Phosphosites in human skin mast cells before and after 8 and 30 minutes of SCF stimulation (1 to 160 of 960)

Mast cells were isolated from human foreskin and left untreated or stimulated with stem cell factor (SCF) for 8 or 30 minutes. Phosphopeptides were then enriched by IMAC and quantified without labels. SCF is the ligand of the receptor tyrosine kinase KIT, which mast cells express at high levels. Binding of SCF makes KIT dimerize and autophosphorylate, which switches on STAT5, MEK/ERK, PI3K/Akt and other signalling cascades.

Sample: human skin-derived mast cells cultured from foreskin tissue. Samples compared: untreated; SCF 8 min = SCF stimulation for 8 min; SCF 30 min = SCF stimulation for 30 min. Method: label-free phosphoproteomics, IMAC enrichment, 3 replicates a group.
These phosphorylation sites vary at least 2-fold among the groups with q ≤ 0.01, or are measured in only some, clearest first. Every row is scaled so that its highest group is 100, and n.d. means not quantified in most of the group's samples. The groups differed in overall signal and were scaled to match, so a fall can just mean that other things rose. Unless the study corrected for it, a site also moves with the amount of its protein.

DOK3 S330 [Q7L591]: untreated = 100, SCF 8 min = 71, SCF 30 min = 1; GTF2I S103 [P78347]: untreated = 1, SCF 8 min = 86, SCF 30 min = 100; ALDH1A1 T337 [P00352]: untreated = 2, SCF 8 min = 58, SCF 30 min = 100; VWA7 S461 [Q9Y334]: untreated = 2, SCF 8 min = 75, SCF 30 min = 100; PIP4P1 S162 [Q86T03]: untreated = 3, SCF 8 min = 75, SCF 30 min = 100; AHNAK S135 [Q09666]: untreated = 3, SCF 8 min = 100, SCF 30 min = 70; LCP1 S5 [P13796]: untreated = 2, SCF 8 min = 73, SCF 30 min = 100; PEBP1 S52 [P30086]: untreated = 100, SCF 8 min = 99, SCF 30 min = 2; CDC27 S364 [P30260]: untreated = 2, SCF 8 min = 100, SCF 30 min = 89; DENND4C S1225 [Q5VZ89]: untreated = 4, SCF 8 min = 80, SCF 30 min = 100; BIN2 S381 [A0A0A0MT10]: untreated = <1, SCF 8 min = 100, SCF 30 min = 56; SNX2 T104 [O60749]: untreated = 4, SCF 8 min = 100, SCF 30 min = 90; SRPK2 S494 [P78362]: untreated = 4, SCF 8 min = 92, SCF 30 min = 100; AKAP12 S286 [Q02952]: untreated = 5, SCF 8 min = 64, SCF 30 min = 100; PALLD S893 [Q8WX93]: untreated = 5, SCF 8 min = 100, SCF 30 min = 84; SNX17 S415 [Q15036]: untreated = 4, SCF 8 min = 57, SCF 30 min = 100; KIT Y747 [P10721]: untreated = 4, SCF 8 min = 100, SCF 30 min = 60; NHSL3 S612 [Q9P206]: untreated = 3, SCF 8 min = 64, SCF 30 min = 100; EIF4G1 S1231 [Q04637]: untreated = 5, SCF 8 min = 62, SCF 30 min = 100; AHNAK2 S4419 [Q8IVF2]: untreated = 1, SCF 8 min = n.d., SCF 30 min = 100; SLC9A1 S703 [P19634]: untreated = 6, SCF 8 min = 100, SCF 30 min = 87; TRIM28 S473 [Q13263]: untreated = 5, SCF 8 min = 67, SCF 30 min = 100; PTPRC S1299 [P08575]: untreated = 6, SCF 8 min = 69, SCF 30 min = 100; AHNAK S5110 [Q09666]: untreated = 4, SCF 8 min = 69, SCF 30 min = 100; PPP6R1 S759 [Q9UPN7]: untreated = 6, SCF 8 min = 56, SCF 30 min = 100; EIF4B S422 [P23588]: untreated = 4, SCF 8 min = 100, SCF 30 min = 67; UBAP1 S146 [Q9NZ09]: untreated = 5, SCF 8 min = 69, SCF 30 min = 100; SRRM2 T1531 [Q9UQ35]: untreated = 100, SCF 8 min = 6, SCF 30 min = 5; LARP4B S568 [Q92615]: untreated = 5, SCF 8 min = 64, SCF 30 min = 100; RACGAP1 S203 [Q9H0H5]: untreated = 6, SCF 8 min = 100, SCF 30 min = 82.
TESPA1 S7 [A2RU30]: untreated = 4, SCF 8 min = 95, SCF 30 min = 100; TOM1 S462 [O60784]: untreated = 5, SCF 8 min = 63, SCF 30 min = 100; MAP2K2 S295 [P36507]: untreated = 4, SCF 8 min = 57, SCF 30 min = 100; CAVIN2 S25 [O95810]: untreated = 8, SCF 8 min = 61, SCF 30 min = 100; SEC16A S1964 [O15027]: untreated = 6, SCF 8 min = 67, SCF 30 min = 100; MPLKIP S133 [Q8TAP9]: untreated = 5, SCF 8 min = 90, SCF 30 min = 100; PSME3 S24 [P61289]: untreated = 7, SCF 8 min = 97, SCF 30 min = 100; ESYT1 S963 [Q9BSJ8]: untreated = 5, SCF 8 min = 50, SCF 30 min = 100; ZYX S344 [Q15942]: untreated = 7, SCF 8 min = 46, SCF 30 min = 100; PI4K2A S9 [Q9BTU6]: untreated = 6, SCF 8 min = 49, SCF 30 min = 100; PHF14 S835 [O94880]: untreated = 7, SCF 8 min = 85, SCF 30 min = 100; SYTL2 S301 [Q9HCH5]: untreated = 6, SCF 8 min = 47, SCF 30 min = 100; GBA2 S882 [Q9HCG7]: untreated = 7, SCF 8 min = 100, SCF 30 min = 99; NHERF1 S280 [O14745]: untreated = 9, SCF 8 min = 56, SCF 30 min = 100; LARP1 S766 [Q6PKG0]: untreated = 7, SCF 8 min = 91, SCF 30 min = 100; EPN1 S435 [Q9Y6I3]: untreated = 7, SCF 8 min = 38, SCF 30 min = 100; CIC S1345 [Q96RK0]: untreated = 100, SCF 8 min = 5, SCF 30 min = n.d.; AKT1S1 T246 [Q96B36]: untreated = 9, SCF 8 min = 100, SCF 30 min = 100; PHIP S1315 [Q8WWQ0]: untreated = 9, SCF 8 min = 78, SCF 30 min = 100; DYNC1LI1 S516 [Q9Y6G9]: untreated = 7, SCF 8 min = 66, SCF 30 min = 100; PXK S315 [Q7Z7A4]: untreated = 7, SCF 8 min = 100, SCF 30 min = 91; SRRM1 S260 [Q8IYB3]: untreated = 100, SCF 8 min = 5, SCF 30 min = 5; MINDY1 S103 [Q8N5J2]: untreated = 5, SCF 8 min = 100, SCF 30 min = 96; KIT Y823 [P10721]: untreated = 5, SCF 8 min = 54, SCF 30 min = 100; U2SURP S244 [O15042]: untreated = 7, SCF 8 min = 100, SCF 30 min = 98; RTN4 S7 [Q9NQC3]: untreated = 5, SCF 8 min = 60, SCF 30 min = 100; LARP1 S774 [Q6PKG0]: untreated = 10, SCF 8 min = 86, SCF 30 min = 100; RAB37 S23 [Q96AX2]: untreated = 10, SCF 8 min = 51, SCF 30 min = 100; NAA10 S205 [P41227]: untreated = 100, SCF 8 min = 50, SCF 30 min = 6; RAPGEF2 S935 [Q9Y4G8]: untreated = 9, SCF 8 min = 100, SCF 30 min = 83.
MAP2K2 S293 [P36507]: untreated = 8, SCF 8 min = 72, SCF 30 min = 100; SYTL2 S344 [Q9HCH5]: untreated = 8, SCF 8 min = 93, SCF 30 min = 100; ELMSAN1 S661 [A0A0A0MSU2]: untreated = 7, SCF 8 min = 70, SCF 30 min = 100; STX7 S126 [O15400]: untreated = 7, SCF 8 min = 62, SCF 30 min = 100; PLIN3 S130 [O60664]: untreated = 9, SCF 8 min = 100, SCF 30 min = 57; RBM34 S14 [P42696]: untreated = 8, SCF 8 min = 100, SCF 30 min = 77; EIF4B S445 [P23588]: untreated = 10, SCF 8 min = 40, SCF 30 min = 100; PAK1 T212 [Q13153]: untreated = 11, SCF 8 min = 63, SCF 30 min = 100; TRRAP S2077 [Q9Y4A5]: untreated = 10, SCF 8 min = 100, SCF 30 min = 99; mkl1 S191 [W0Z7M9]: untreated = 8, SCF 8 min = 64, SCF 30 min = 100; RAB44 S399 [Q7Z6P3]: untreated = 9, SCF 8 min = 66, SCF 30 min = 100; AKAP13 S2709 [Q12802]: untreated = 8, SCF 8 min = 84, SCF 30 min = 100; ELMSAN1 T655 [A0A0A0MSU2]: untreated = 9, SCF 8 min = 80, SCF 30 min = 100; PBXIP1 S43 [Q96AQ6]: untreated = 9, SCF 8 min = 53, SCF 30 min = 100; SLC9A1 S726 [P19634]: untreated = 5, SCF 8 min = 57, SCF 30 min = 100; NUP214 T437 [P35658]: untreated = 12, SCF 8 min = 100, SCF 30 min = 74; NCOA6 S1481 [Q14686]: untreated = 7, SCF 8 min = 81, SCF 30 min = 100; CRTC3 S443 [Q6UUV7]: untreated = 9, SCF 8 min = 98, SCF 30 min = 100; SPTAN1 S1029 [Q13813]: untreated = 100, SCF 8 min = n.d., SCF 30 min = 6; SLMAP S148 [Q14BN4]: untreated = 9, SCF 8 min = 69, SCF 30 min = 100; GAB2 S623 [Q9UQC2]: untreated = 9, SCF 8 min = 100, SCF 30 min = 72; NELFA T277 [Q9H3P2]: untreated = 7, SCF 8 min = 92, SCF 30 min = 100; SPTAN1 S1031 [Q13813]: untreated = 100, SCF 8 min = n.d., SCF 30 min = 6; MICAL3 S1310 [Q7RTP6]: untreated = 12, SCF 8 min = 61, SCF 30 min = 100; EPN1 S454 [Q9Y6I3]: untreated = 10, SCF 8 min = 60, SCF 30 min = 100; ADD3 T12 [Q9UEY8]: untreated = 10, SCF 8 min = 45, SCF 30 min = 100; BOD1L1 S800 [Q8NFC6]: untreated = 6, SCF 8 min = 84, SCF 30 min = 100; PCIF1 T150 [Q9H4Z3]: untreated = 10, SCF 8 min = 100, SCF 30 min = 97; MAVS S165 [Q7Z434]: untreated = 5, SCF 8 min = 48, SCF 30 min = 100; STK10 T952 [O94804]: untreated = 9, SCF 8 min = 99, SCF 30 min = 100.
UBE2O S839 [Q9C0C9]: untreated = 8, SCF 8 min = 43, SCF 30 min = 100; LARP7 S299 [Q4G0J3]: untreated = 9, SCF 8 min = 100, SCF 30 min = 73; HNRNPU S4 [Q00839]: untreated = 100, SCF 8 min = 12, SCF 30 min = 11; ZNF22 S49 [P17026]: untreated = 11, SCF 8 min = 75, SCF 30 min = 100; ADD1 S12 [P35611]: untreated = 11, SCF 8 min = 86, SCF 30 min = 100; DBNL S283 [Q9UJU6]: untreated = 10, SCF 8 min = 58, SCF 30 min = 100; HMGN1 S7 [P05114]: untreated = 8, SCF 8 min = 75, SCF 30 min = 100; ARFIP1 S79 [P53367]: untreated = 11, SCF 8 min = 63, SCF 30 min = 100; AKT1S1 S183 [Q96B36]: untreated = 11, SCF 8 min = 98, SCF 30 min = 100; VAT1 S18 [Q99536]: untreated = 5, SCF 8 min = 74, SCF 30 min = 100; EI24 S330 [O14681]: untreated = 10, SCF 8 min = 41, SCF 30 min = 100; BIN2 S249 [A0A0A0MT10]: untreated = 12, SCF 8 min = 40, SCF 30 min = 100; SPECC1L T69 [Q69YQ0]: untreated = 12, SCF 8 min = 100, SCF 30 min = 98; ARHGAP6 S939 [O43182]: untreated = 10, SCF 8 min = 66, SCF 30 min = 100; RAP1GAP2 S544 [Q684P5]: untreated = 10, SCF 8 min = 51, SCF 30 min = 100; DLC1 S566 [Q96QB1]: untreated = 11, SCF 8 min = 63, SCF 30 min = 100; PDCD4 S457 [Q53EL6]: untreated = 12, SCF 8 min = 100, SCF 30 min = 93; ZC3HC1 S321 [Q86WB0]: untreated = 12, SCF 8 min = 88, SCF 30 min = 100; TRPC4 T675 [Q9UBN4]: untreated = 100, SCF 8 min = 10, SCF 30 min = 7; ARHGAP25 S533 [P42331]: untreated = 14, SCF 8 min = 43, SCF 30 min = 100; KIT S965 [P10721]: untreated = 10, SCF 8 min = 37, SCF 30 min = 100; CIC S645 [Q96RK0]: untreated = 12, SCF 8 min = 83, SCF 30 min = 100; CBLL1 S201 [Q75N03]: untreated = 11, SCF 8 min = 87, SCF 30 min = 100; NEK1 S868 [Q96PY6]: untreated = 11, SCF 8 min = 72, SCF 30 min = 100; NUP107 S11 [P57740]: untreated = 12, SCF 8 min = 100, SCF 30 min = 30; EPB41L1 T475 [Q9H4G0]: untreated = 11, SCF 8 min = 84, SCF 30 min = 100; RAD23B S160 [P54727]: untreated = 11, SCF 8 min = 63, SCF 30 min = 100; LMNB1 T20 [P20700]: untreated = 13, SCF 8 min = 40, SCF 30 min = 100; MEPCE S152 [Q7L2J0]: untreated = 13, SCF 8 min = 85, SCF 30 min = 100; LMNB2 T34 [Q03252]: untreated = 13, SCF 8 min = 35, SCF 30 min = 100.
GBE1 T6 [Q04446]: untreated = 13, SCF 8 min = 100, SCF 30 min = 81; NUP98 T670 [P52948]: untreated = 11, SCF 8 min = 86, SCF 30 min = 100; ARHGEF2 S956 [Q92974]: untreated = 12, SCF 8 min = 100, SCF 30 min = 82; NFATC2 S225 [Q13469]: untreated = 5, SCF 8 min = 62, SCF 30 min = 100; ABRAXAS2 S280 [Q15018]: untreated = 14, SCF 8 min = 55, SCF 30 min = 100; WIZ S1146 [O95785]: untreated = 9, SCF 8 min = 100, SCF 30 min = 81; SNTB2 S222 [Q13425]: untreated = 10, SCF 8 min = 85, SCF 30 min = 100; RPRD2 S1099 [Q5VT52]: untreated = 12, SCF 8 min = 93, SCF 30 min = 100; ZZZ3 S113 [Q8IYH5]: untreated = 14, SCF 8 min = 66, SCF 30 min = 100; PDS5B S1257 [Q9NTI5]: untreated = 13, SCF 8 min = 100, SCF 30 min = 86; ACBD3 S43 [Q9H3P7]: untreated = 12, SCF 8 min = 66, SCF 30 min = 100; GBF1 S1785 [Q92538]: untreated = 13, SCF 8 min = 100, SCF 30 min = 87; REM1 S18 [O75628]: untreated = 14, SCF 8 min = 27, SCF 30 min = 100; SRPK2 S497 [P78362]: untreated = 9, SCF 8 min = 61, SCF 30 min = 100; CCNK S340 [O75909]: untreated = 100, SCF 8 min = 17, SCF 30 min = 12; CAST S243 [P20810]: untreated = 8, SCF 8 min = 75, SCF 30 min = 100; DCK S11 [P27707]: untreated = 12, SCF 8 min = 60, SCF 30 min = 100; NIBAN2 S696 [Q96TA1]: untreated = 7, SCF 8 min = 71, SCF 30 min = 100; CCDC88B S1475 [A6NC98]: untreated = 14, SCF 8 min = 89, SCF 30 min = 100; STMN1 S63 [P16949]: untreated = 13, SCF 8 min = 45, SCF 30 min = 100; PPP1R10 S313 [Q96QC0]: untreated = 15, SCF 8 min = 86, SCF 30 min = 100; PRAG1 S745 [Q86YV5]: untreated = 12, SCF 8 min = 79, SCF 30 min = 100; LBH S63 [Q53QV2]: untreated = 12, SCF 8 min = 100, SCF 30 min = 91; EPB41L1 S544 [Q9H4G0]: untreated = 15, SCF 8 min = 86, SCF 30 min = 100; DOK3 S194 [Q7L591]: untreated = 12, SCF 8 min = 35, SCF 30 min = 100; AP3D1 S658 [O14617]: untreated = 6, SCF 8 min = 100, SCF 30 min = 61; NAPRT S537 [Q6XQN6]: untreated = 13, SCF 8 min = 42, SCF 30 min = 100; PRRC2A S761 [P48634]: untreated = 14, SCF 8 min = 100, SCF 30 min = 96; DTX3L S202 [Q8TDB6]: untreated = 15, SCF 8 min = 65, SCF 30 min = 100; REM1 S24 [O75628]: untreated = 15, SCF 8 min = 40, SCF 30 min = 100.
STAT5B Y699 [P51692]: untreated = 11, SCF 8 min = 100, SCF 30 min = 58; SART1 S448 [O43290]: untreated = 12, SCF 8 min = 100, SCF 30 min = 70; NELFE S51 [P18615]: untreated = 11, SCF 8 min = 100, SCF 30 min = 89; NHSL3 S504 [Q9P206]: untreated = 100, SCF 8 min = 14, SCF 30 min = 16; SPTBN1 S2341 [Q01082]: untreated = 100, SCF 8 min = 35, SCF 30 min = 14; RAP1GAP2 T593 [Q684P5]: untreated = 7, SCF 8 min = 100, SCF 30 min = 51; TRIM33 S1119 [Q9UPN9]: untreated = 5, SCF 8 min = 100, SCF 30 min = 45; MEF2D S251 [Q14814]: untreated = 100, SCF 8 min = 11, SCF 30 min = n.d.; ARHGAP4 S906 [P98171]: untreated = 100, SCF 8 min = n.d., SCF 30 min = 5; LMO7 S926 [Q8WWI1]: untreated = 100, SCF 8 min = 14, SCF 30 min = 13.

Tyrosine 747 of KIT itself rises sharply at 8 minutes and is partly lower by 30 minutes, consistent with rapid receptor activation after ligand binding. Serine 422 of EIF4B, a site phosphorylated by RSK and S6 kinases downstream of ERK and PI3K signalling, follows the same early peak. These are phosphosite intensities that were not corrected for protein abundance, although protein levels are unlikely to shift much within 30 minutes. The three replicates per condition are technical repeats, not separate donors.